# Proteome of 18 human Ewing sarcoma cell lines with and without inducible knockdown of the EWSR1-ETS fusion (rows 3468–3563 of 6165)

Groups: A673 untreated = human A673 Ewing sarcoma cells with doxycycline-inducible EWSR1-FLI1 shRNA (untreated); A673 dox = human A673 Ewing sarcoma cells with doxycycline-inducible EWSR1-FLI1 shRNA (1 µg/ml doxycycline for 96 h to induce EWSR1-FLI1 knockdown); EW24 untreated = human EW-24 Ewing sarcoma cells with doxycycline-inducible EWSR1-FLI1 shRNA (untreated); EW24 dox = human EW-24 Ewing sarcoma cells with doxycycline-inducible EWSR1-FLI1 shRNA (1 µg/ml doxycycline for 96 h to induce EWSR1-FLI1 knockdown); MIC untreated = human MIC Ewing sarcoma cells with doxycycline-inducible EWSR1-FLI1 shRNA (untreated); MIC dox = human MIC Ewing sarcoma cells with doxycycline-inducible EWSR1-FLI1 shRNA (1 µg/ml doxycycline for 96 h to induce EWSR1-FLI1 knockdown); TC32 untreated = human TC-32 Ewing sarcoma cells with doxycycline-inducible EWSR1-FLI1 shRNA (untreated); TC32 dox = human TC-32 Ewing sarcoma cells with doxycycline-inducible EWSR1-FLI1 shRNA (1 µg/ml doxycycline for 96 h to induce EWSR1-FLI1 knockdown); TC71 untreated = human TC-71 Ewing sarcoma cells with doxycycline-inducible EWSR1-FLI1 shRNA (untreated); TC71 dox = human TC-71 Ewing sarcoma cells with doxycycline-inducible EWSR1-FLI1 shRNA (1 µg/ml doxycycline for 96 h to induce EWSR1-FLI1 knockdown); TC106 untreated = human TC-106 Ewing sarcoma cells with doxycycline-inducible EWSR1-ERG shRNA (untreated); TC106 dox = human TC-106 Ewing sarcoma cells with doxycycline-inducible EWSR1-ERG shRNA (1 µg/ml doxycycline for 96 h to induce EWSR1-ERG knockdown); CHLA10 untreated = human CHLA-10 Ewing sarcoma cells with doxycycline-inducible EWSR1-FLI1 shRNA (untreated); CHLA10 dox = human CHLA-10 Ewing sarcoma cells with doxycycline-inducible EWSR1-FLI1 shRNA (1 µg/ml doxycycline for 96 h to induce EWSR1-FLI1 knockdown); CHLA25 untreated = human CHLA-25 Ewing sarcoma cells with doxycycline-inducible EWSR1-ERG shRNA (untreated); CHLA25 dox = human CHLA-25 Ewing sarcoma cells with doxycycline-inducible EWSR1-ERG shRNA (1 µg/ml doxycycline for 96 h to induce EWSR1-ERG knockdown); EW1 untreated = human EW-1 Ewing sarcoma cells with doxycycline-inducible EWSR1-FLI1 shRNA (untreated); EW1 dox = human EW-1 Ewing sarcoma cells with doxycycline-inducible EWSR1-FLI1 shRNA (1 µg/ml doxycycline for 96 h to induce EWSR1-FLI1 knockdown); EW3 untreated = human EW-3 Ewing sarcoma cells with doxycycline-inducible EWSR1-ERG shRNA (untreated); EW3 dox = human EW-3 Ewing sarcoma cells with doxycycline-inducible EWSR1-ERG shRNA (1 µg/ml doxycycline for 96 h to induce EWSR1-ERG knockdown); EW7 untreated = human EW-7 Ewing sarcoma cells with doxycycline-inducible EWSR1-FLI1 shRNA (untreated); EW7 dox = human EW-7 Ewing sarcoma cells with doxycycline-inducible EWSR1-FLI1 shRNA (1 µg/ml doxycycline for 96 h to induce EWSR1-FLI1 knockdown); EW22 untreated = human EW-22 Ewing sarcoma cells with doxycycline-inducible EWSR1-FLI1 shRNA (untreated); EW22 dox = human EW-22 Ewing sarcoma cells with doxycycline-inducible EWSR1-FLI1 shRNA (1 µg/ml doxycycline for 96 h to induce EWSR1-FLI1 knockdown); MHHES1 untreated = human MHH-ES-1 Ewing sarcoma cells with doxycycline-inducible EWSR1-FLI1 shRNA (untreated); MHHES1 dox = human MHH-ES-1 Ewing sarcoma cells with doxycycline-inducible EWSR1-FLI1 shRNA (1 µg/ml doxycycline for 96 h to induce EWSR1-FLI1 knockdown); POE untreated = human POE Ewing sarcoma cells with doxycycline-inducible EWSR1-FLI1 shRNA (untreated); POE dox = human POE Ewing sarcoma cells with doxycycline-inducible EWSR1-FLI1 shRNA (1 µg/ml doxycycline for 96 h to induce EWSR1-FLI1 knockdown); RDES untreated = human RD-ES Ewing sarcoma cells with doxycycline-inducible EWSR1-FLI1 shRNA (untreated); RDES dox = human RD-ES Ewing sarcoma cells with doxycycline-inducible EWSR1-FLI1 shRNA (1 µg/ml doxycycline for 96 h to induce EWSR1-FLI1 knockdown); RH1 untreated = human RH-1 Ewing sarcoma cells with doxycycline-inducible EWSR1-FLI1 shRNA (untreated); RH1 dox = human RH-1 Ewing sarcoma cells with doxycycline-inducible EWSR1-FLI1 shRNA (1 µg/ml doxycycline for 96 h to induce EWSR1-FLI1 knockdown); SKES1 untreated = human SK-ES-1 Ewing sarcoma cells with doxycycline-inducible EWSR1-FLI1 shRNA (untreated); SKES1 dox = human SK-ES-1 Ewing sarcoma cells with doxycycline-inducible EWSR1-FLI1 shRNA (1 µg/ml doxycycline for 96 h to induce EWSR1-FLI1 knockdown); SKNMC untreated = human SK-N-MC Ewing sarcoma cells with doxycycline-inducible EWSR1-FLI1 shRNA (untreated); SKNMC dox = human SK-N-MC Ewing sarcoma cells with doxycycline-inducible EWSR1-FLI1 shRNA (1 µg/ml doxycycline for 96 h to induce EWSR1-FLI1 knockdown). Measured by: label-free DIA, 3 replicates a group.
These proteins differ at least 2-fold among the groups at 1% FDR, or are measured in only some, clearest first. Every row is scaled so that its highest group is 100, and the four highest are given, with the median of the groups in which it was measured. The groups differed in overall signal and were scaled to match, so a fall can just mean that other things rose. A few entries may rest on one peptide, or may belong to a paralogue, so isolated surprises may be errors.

symbol,protein id,protein name,levels
MAP4K4,O95819,Mitogen-activated protein kinase kinase kinase kinase 4,"RH1 untreated (100), RDES dox (96), MIC dox (95), MIC untreated (94), median of 36 (50)"
MIOS,Q9NXC5,GATOR2 complex protein MIOS,"EW7 dox (100), CHLA10 dox (81), RH1 dox (79), EW22 untreated (78), median of 32 (49)"
TRMT10C,Q7L0Y3,tRNA methyltransferase 10 homolog C,"EW1 dox (100), EW1 untreated (82), TC71 untreated (56), SKES1 dox (54), median of 36 (40)"
CNTRL,Q7Z7A1,Centriolin,"CHLA25 untreated (100), TC106 dox (80), MIC dox (63), CHLA10 dox (55), median of 28 (27)"
COPB1,P53618,Coatomer subunit beta,"A673 dox (100), MHHES1 dox (84), A673 untreated (80), RDES dox (73), median of 36 (48)"
RHOG,P84095,Rho-related GTP-binding protein RhoG,"A673 dox (100), TC32 untreated (97), TC32 dox (91), A673 untreated (78), median of 36 (48)"
DCTN5,Q9BTE1,Dynactin subunit 5,"CHLA10 untreated (100), CHLA10 dox (96), TC32 untreated (68), EW22 untreated (56), median of 36 (38)"
UBTF,P17480,Nucleolar transcription factor 1,"CHLA10 dox (100), CHLA10 untreated (100), TC106 dox (99), TC106 untreated (95), median of 36 (58)"
YIPF5,Q969M3,Protein YIPF5,"A673 dox (100), SKES1 dox (97), EW22 dox (93), TC106 untreated (91), median of 36 (55)"
LIMD2,Q9BT23,LIM domain-containing protein 2,"TC106 untreated (100), TC106 dox (74), EW22 dox (72), TC71 dox (60), median of 32 (26)"
SSR4,P51571,Translocon-associated protein subunit delta,"EW1 dox (100), TC71 dox (96), A673 dox (92), EW22 dox (91), median of 36 (59)"
SWAP70,Q9UH65,Switch-associated protein 70,"A673 untreated (100), A673 dox (93), MHHES1 untreated (57), CHLA25 untreated (55), median of 34 (40)"
MRPL13,Q9BYD1,Large ribosomal subunit protein uL13m,"EW1 dox (100), RH1 dox (89), POE dox (84), TC71 dox (84), median of 36 (75)"
LAS1L,Q9Y4W2,Ribosomal biogenesis protein LAS1L,"EW22 untreated (100), EW22 dox (99), SKNMC dox (95), TC71 untreated (86), median of 36 (64)"
C18orf21,Q32NC0,UPF0711 protein C18orf21,"MIC dox (100), SKNMC untreated (87), EW24 untreated (81), SKNMC dox (81), median of 24 (59)"
HSPA14,Q0VDF9,Heat shock 70 kDa protein 14,"MIC untreated (100), MIC dox (92), RDES dox (86), TC71 untreated (86), median of 36 (59)"
UGP2,Q16851,UTP--glucose-1-phosphate uridylyltransferase,"RDES dox (100), CHLA25 untreated (98), CHLA25 dox (94), TC32 dox (84), median of 36 (58)"
MAPK1,P28482,Mitogen-activated protein kinase 1,"RDES dox (100), A673 dox (80), RDES untreated (77), MIC untreated (76), median of 36 (48)"
RAB1B,Q9H0U4,Ras-related protein Rab-1B,"SKNMC untreated (100), A673 untreated (95), RDES dox (89), SKNMC dox (85), median of 36 (49)"
TUBB4B,P68371,Tubulin beta-4B chain,"RDES untreated (100), RDES dox (89), RH1 untreated (83), RH1 dox (82), median of 36 (50)"
LEO1,Q8WVC0,RNA polymerase-associated protein LEO1,"MHHES1 dox (100), SKES1 dox (88), SKES1 untreated (83), EW3 dox (83), median of 36 (46)"
GBP5,Q96PP8,Guanylate-binding protein 5,"EW7 dox (100), A673 dox (97), TC71 untreated (88), EW3 dox (83), median of 26 (59)"
RBM5,P52756,RNA-binding protein 5,"TC32 dox (100), EW3 dox (92), EW7 dox (81), RDES dox (72), median of 34 (49)"
ATP6V1E1,P36543,V-type proton ATPase subunit E 1,"EW3 dox (100), TC106 untreated (90), MIC dox (90), TC106 dox (82), median of 36 (64)"
GNPDA2,Q8TDQ7,Glucosamine-6-phosphate deaminase 2,"POE untreated (100), POE dox (89), MIC dox (85), MIC untreated (76), median of 36 (47)"
NARS1,O43776,"Asparagine--tRNA ligase, cytoplasmic","EW24 dox (100), EW24 untreated (99), CHLA25 dox (87), MHHES1 dox (87), median of 36 (62)"
CPNE2,Q96FN4,Copine-2,"RH1 untreated (100), CHLA25 dox (66), CHLA25 untreated (57), RH1 dox (46), median of 12 (14)"
PPP4R2,Q9NY27,Serine/threonine-protein phosphatase 4 regulatory subunit 2,"TC106 dox (100), MIC dox (83), MIC untreated (80), CHLA25 untreated (71), median of 34 (45)"
UQCRQ,O14949,Cytochrome b-c1 complex subunit 8,"EW7 dox (100), EW22 dox (84), EW3 dox (81), SKES1 untreated (80), median of 36 (66)"
PPP2R5A,Q15172,Serine/threonine-protein phosphatase 2A 56 kDa regulatory subunit alpha isoform,"TC32 dox (100), RDES dox (95), TC32 untreated (81), A673 dox (71), median of 24 (48)"
MAST3,O60307,Microtubule-associated serine/threonine-protein kinase 3,"TC32 dox (100), A673 dox (71), MHHES1 dox (70), RDES dox (53), median of 32 (10)"
TRIM2,Q9C040,Tripartite motif-containing protein 2,"EW3 dox (100), A673 dox (90), A673 untreated (75), EW3 untreated (67), median of 16 (34)"
KIF5B,P33176,Kinesin-1 heavy chain,"CHLA25 untreated (100), MIC dox (87), RDES dox (85), MIC untreated (83), median of 36 (58)"
CHD8,Q9HCK8,Chromodomain-helicase-DNA-binding protein 8,"EW1 untreated (100), TC71 untreated (93), EW1 dox (93), TC106 untreated (84), median of 34 (55)"
MRPL28,Q13084,Large ribosomal subunit protein bL28m,"TC71 dox (100), RH1 dox (90), TC32 dox (89), TC32 untreated (87), median of 32 (58)"
SMIM7,Q9BQ49,Small integral membrane protein 7,"CHLA10 dox (100), EW22 dox (93), EW22 untreated (66), CHLA10 untreated (60), median of 14 (31)"
MGARP,Q8TDB4,Protein MGARP,"CHLA10 untreated (100), CHLA10 dox (75), A673 untreated (23), A673 dox (16), median of 8 (14)"
MRPL37,Q9BZE1,Large ribosomal subunit protein mL37,"TC32 untreated (100), POE untreated (94), RH1 dox (94), TC32 dox (92), median of 36 (65)"
AHCYL1,O43865,S-adenosylhomocysteine hydrolase-like protein 1,"EW22 untreated (100), SKNMC dox (96), SKNMC untreated (96), EW22 dox (94), median of 36 (60)"
SYN1,P17600,Synapsin-1,"RH1 untreated (100), CHLA25 dox (58), RH1 dox (42), CHLA25 untreated (36), median of 10 (18)"
KLF16,Q9BXK1,Krueppel-like factor 16,"TC71 dox (100), RH1 untreated (98), EW7 untreated (90), TC71 untreated (84), median of 34 (52)"
PRRC2C,Q9Y520,Protein PRRC2C,"TC32 untreated (100), TC32 dox (84), POE untreated (79), POE dox (74), median of 36 (53)"
SPTLC2,O15270,Serine palmitoyltransferase 2,"EW1 dox (100), EW22 dox (84), EW1 untreated (78), EW22 untreated (77), median of 30 (45)"
DNAJA1,P31689,DnaJ homolog subfamily A member 1,"TC71 untreated (100), RH1 untreated (96), TC106 untreated (91), A673 untreated (91), median of 36 (67)"
MTREX,P42285,Exosome RNA helicase MTR4,"TC71 untreated (100), EW1 untreated (89), EW1 dox (77), TC106 untreated (75), median of 36 (55)"
DNAJB11,Q9UBS4,DnaJ homolog subfamily B member 11,"RDES dox (100), POE untreated (99), POE dox (87), RDES untreated (80), median of 36 (56)"
CRYBG3,Q68DQ2,Very large A-kinase anchor protein,"RH1 untreated (100), RH1 dox (100), POE untreated (93), TC71 untreated (91), median of 36 (59)"
POLR3B,Q9NW08,DNA-directed RNA polymerase III subunit RPC2,"RDES dox (100), SKES1 untreated (94), SKES1 dox (87), MHHES1 dox (78), median of 36 (48)"
VPS39,Q96JC1,Vam6/Vps39-like protein,"TC71 untreated (100), CHLA10 untreated (67), EW24 dox (61), A673 dox (61), median of 32 (25)"
CEP170B,Q9Y4F5,Centrosomal protein of 170 kDa protein B,"TC106 dox (100), CHLA25 untreated (56), TC106 untreated (45), CHLA25 dox (30), median of 12 (21)"
TMTC3,Q6ZXV5,Protein O-mannosyl-transferase TMTC3,"EW24 untreated (100), EW7 untreated (94), A673 untreated (74), EW3 dox (67), median of 36 (31)"
RCC1L,Q96I51,RCC1-like G exchanging factor-like protein,"EW1 dox (100), TC71 untreated (88), EW1 untreated (86), TC71 dox (85), median of 12 (65)"
PBDC1,Q9BVG4,Protein PBDC1,"CHLA25 untreated (100), EW22 untreated (85), RH1 untreated (84), RH1 dox (81), median of 34 (51)"
ROMO1,P60602,Reactive oxygen species modulator 1,"SKNMC untreated (100), MHHES1 untreated (100), SKNMC dox (97), TC71 untreated (95), median of 36 (78)"
DCTN1,Q14203,Dynactin subunit 1,"POE untreated (100), POE dox (98), RH1 dox (82), RDES dox (79), median of 36 (43)"
RPL22,P35268,Large ribosomal subunit protein eL22,"MHHES1 untreated (100), TC71 untreated (97), SKES1 untreated (94), SKNMC untreated (88), median of 36 (59)"
CNOT3,O75175,CCR4-NOT transcription complex subunit 3,"EW24 untreated (100), EW24 dox (98), POE untreated (96), CHLA10 untreated (96), median of 36 (67)"
MFAP1,P55081,Microfibrillar-associated protein 1,"RH1 dox (100), RH1 untreated (97), MHHES1 untreated (97), CHLA25 untreated (93), median of 36 (61)"
STAU1,O95793,Double-stranded RNA-binding protein Staufen homolog 1,"EW7 untreated (100), EW24 untreated (84), MHHES1 untreated (81), EW7 dox (79), median of 36 (59)"
EPM2AIP1,Q7L775,EPM2A-interacting protein 1,"TC32 dox (100), EW24 untreated (98), TC32 untreated (95), MIC dox (90), median of 36 (56)"
HIBCH,Q6NVY1,"3-hydroxyisobutyryl-CoA hydrolase, mitochondrial","MIC untreated (100), MIC dox (100), EW1 dox (87), EW3 dox (75), median of 36 (48)"
ARHGDIA,P52565,Rho GDP-dissociation inhibitor 1,"RDES dox (100), MIC dox (88), MIC untreated (88), RDES untreated (84), median of 36 (50)"
MSH6,P52701,DNA mismatch repair protein Msh6,"MIC untreated (100), MIC dox (95), CHLA10 untreated (74), SKES1 untreated (66), median of 36 (48)"
DPH5,Q9H2P9,Diphthine methyl ester synthase,"EW22 untreated (100), EW22 dox (88), SKNMC untreated (54), TC71 untreated (50), median of 20 (38)"
UNC45A,Q9H3U1,Protein unc-45 homolog A,"POE untreated (100), POE dox (80), EW7 dox (77), SKNMC untreated (75), median of 36 (44)"
NASP,P49321,Nuclear autoantigenic sperm protein,"CHLA25 untreated (100), EW22 untreated (95), TC106 dox (81), MIC dox (79), median of 36 (57)"
CUL1,Q13616,Cullin-1,"RH1 untreated (100), SKNMC untreated (93), RH1 dox (90), SKNMC dox (83), median of 36 (54)"
ANTXR1,Q9H6X2,Anthrax toxin receptor 1,"POE untreated (100), EW3 untreated (88), TC32 untreated (84), POE dox (83), median of 28 (42)"
SUCLG1,P53597,"Succinate--CoA ligase [ADP/GDP-forming] subunit alpha, mitochondrial","TC71 dox (100), TC106 dox (81), TC71 untreated (77), TC106 untreated (75), median of 36 (49)"
IRF7,Q92985,Interferon regulatory factor 7,"TC106 dox (100), TC106 untreated (50), RH1 untreated (3), RH1 dox (2)"
PCBP1,Q15365,Poly(rC)-binding protein 1,"RH1 untreated (100), RH1 dox (87), TC71 untreated (83), TC71 dox (80), median of 36 (60)"
RBPJ,Q06330,Recombining binding protein suppressor of hairless,"EW7 untreated (100), MIC untreated (84), RH1 untreated (82), MIC dox (81), median of 30 (46)"
CRIPT,Q9P021,Cysteine-rich PDZ-binding protein,"EW3 dox (100), EW3 untreated (98), MIC dox (84), MIC untreated (84), median of 32 (51)"
PDHB,P11177,"Pyruvate dehydrogenase E1 component subunit beta, mitochondrial","EW22 dox (100), SKES1 dox (95), EW7 dox (88), TC106 dox (83), median of 36 (57)"
APEX1,P27695,DNA repair nuclease/redox regulator APEX1,"EW3 dox (100), EW22 dox (90), EW3 untreated (89), CHLA25 dox (88), median of 36 (53)"
MFAP4,P55083,Microfibril-associated glycoprotein 4,"EW22 dox (100), TC106 untreated (82), EW22 untreated (63), SKNMC dox (56), median of 18 (33)"
PKP2,Q99959,Plakophilin-2,"POE untreated (100), A673 untreated (93), A673 dox (76), SKES1 untreated (66), median of 36 (36)"
PIK3C2B,O00750,Phosphatidylinositol 4-phosphate 3-kinase C2 domain-containing subunit beta,"CHLA10 dox (100), CHLA10 untreated (63), RDES dox (55), A673 untreated (53), median of 34 (38)"
CD101,Q93033,Immunoglobulin superfamily member 2,"EW7 untreated (100), EW7 dox (73), MIC untreated (63), TC106 dox (62), median of 28 (33)"
NOL7,Q9UMY1,U3 small nucleolar RNA-associated protein NOL7,"EW1 untreated (100), TC106 untreated (94), EW1 dox (93), TC71 untreated (93), median of 36 (58)"
ILVBL,A1L0T0,2-hydroxyacyl-CoA lyase 2,"TC106 untreated (100), TC106 dox (97), RH1 untreated (86), CHLA10 dox (83), median of 36 (63)"
CSE1L,P55060,Exportin-2,"EW7 dox (100), EW7 untreated (98), TC106 dox (97), RH1 untreated (88), median of 36 (62)"
HNRNPH3,P31942,Heterogeneous nuclear ribonucleoprotein H3,"TC106 dox (100), MIC untreated (90), CHLA10 untreated (85), TC106 untreated (85), median of 36 (55)"
DYNC1H1,Q14204,Cytoplasmic dynein 1 heavy chain 1,"RDES dox (100), A673 dox (94), A673 untreated (90), RDES untreated (78), median of 36 (48)"
ZC3H18,Q86VM9,Zinc finger CCCH domain-containing protein 18,"SKNMC untreated (100), SKNMC dox (96), CHLA10 dox (77), MIC dox (74), median of 36 (52)"
NELFCD,Q8IXH7,Negative elongation factor C/D,"EW7 dox (100), POE dox (95), POE untreated (94), RH1 dox (91), median of 36 (66)"
SUPV3L1,Q8IYB8,"ATP-dependent RNA helicase SUPV3L1, mitochondrial","EW1 dox (100), EW1 untreated (96), MHHES1 dox (88), SKES1 dox (77), median of 36 (54)"
ZNF622,Q969S3,Cytoplasmic 60S subunit biogenesis factor ZNF622,"POE untreated (100), POE dox (87), RDES dox (80), EW1 untreated (80), median of 36 (48)"
NDUFA10,O95299,"NADH dehydrogenase [ubiquinone] 1 alpha subcomplex subunit 10, mitochondrial","CHLA10 untreated (100), CHLA10 dox (94), TC71 dox (92), TC71 untreated (90), median of 36 (64)"
ARL8B,Q9NVJ2,ADP-ribosylation factor-like protein 8B,"POE untreated (100), MIC untreated (99), MIC dox (86), RDES dox (86), median of 36 (57)"
ATP6V1B2,P21281,"V-type proton ATPase subunit B, brain isoform","EW3 dox (100), MIC dox (97), MIC untreated (87), CHLA10 dox (83), median of 36 (51)"
DENND3,A2RUS2,DENN domain-containing protein 3,"TC32 dox (100), TC32 untreated (69), A673 dox (19), A673 untreated (18), median of 6 (18)"
RABGEF1,Q9UJ41,Rab5 GDP/GTP exchange factor,"SKNMC dox (100), SKNMC untreated (89), RH1 dox (74), RH1 untreated (63), median of 10 (46)"
VDAC3,Q9Y277,Non-selective voltage-gated ion channel VDAC3,"CHLA10 dox (100), EW3 dox (86), CHLA10 untreated (85), EW7 dox (82), median of 36 (51)"
NDUFB11,Q9NX14,"NADH dehydrogenase [ubiquinone] 1 beta subcomplex subunit 11, mitochondrial","RH1 dox (100), SKNMC untreated (92), SKNMC dox (86), RH1 untreated (84), median of 36 (48)"
SH3GLB1,Q9Y371,Endophilin-B1,"CHLA10 dox (100), EW22 dox (92), CHLA10 untreated (89), EW22 untreated (86), median of 36 (50)"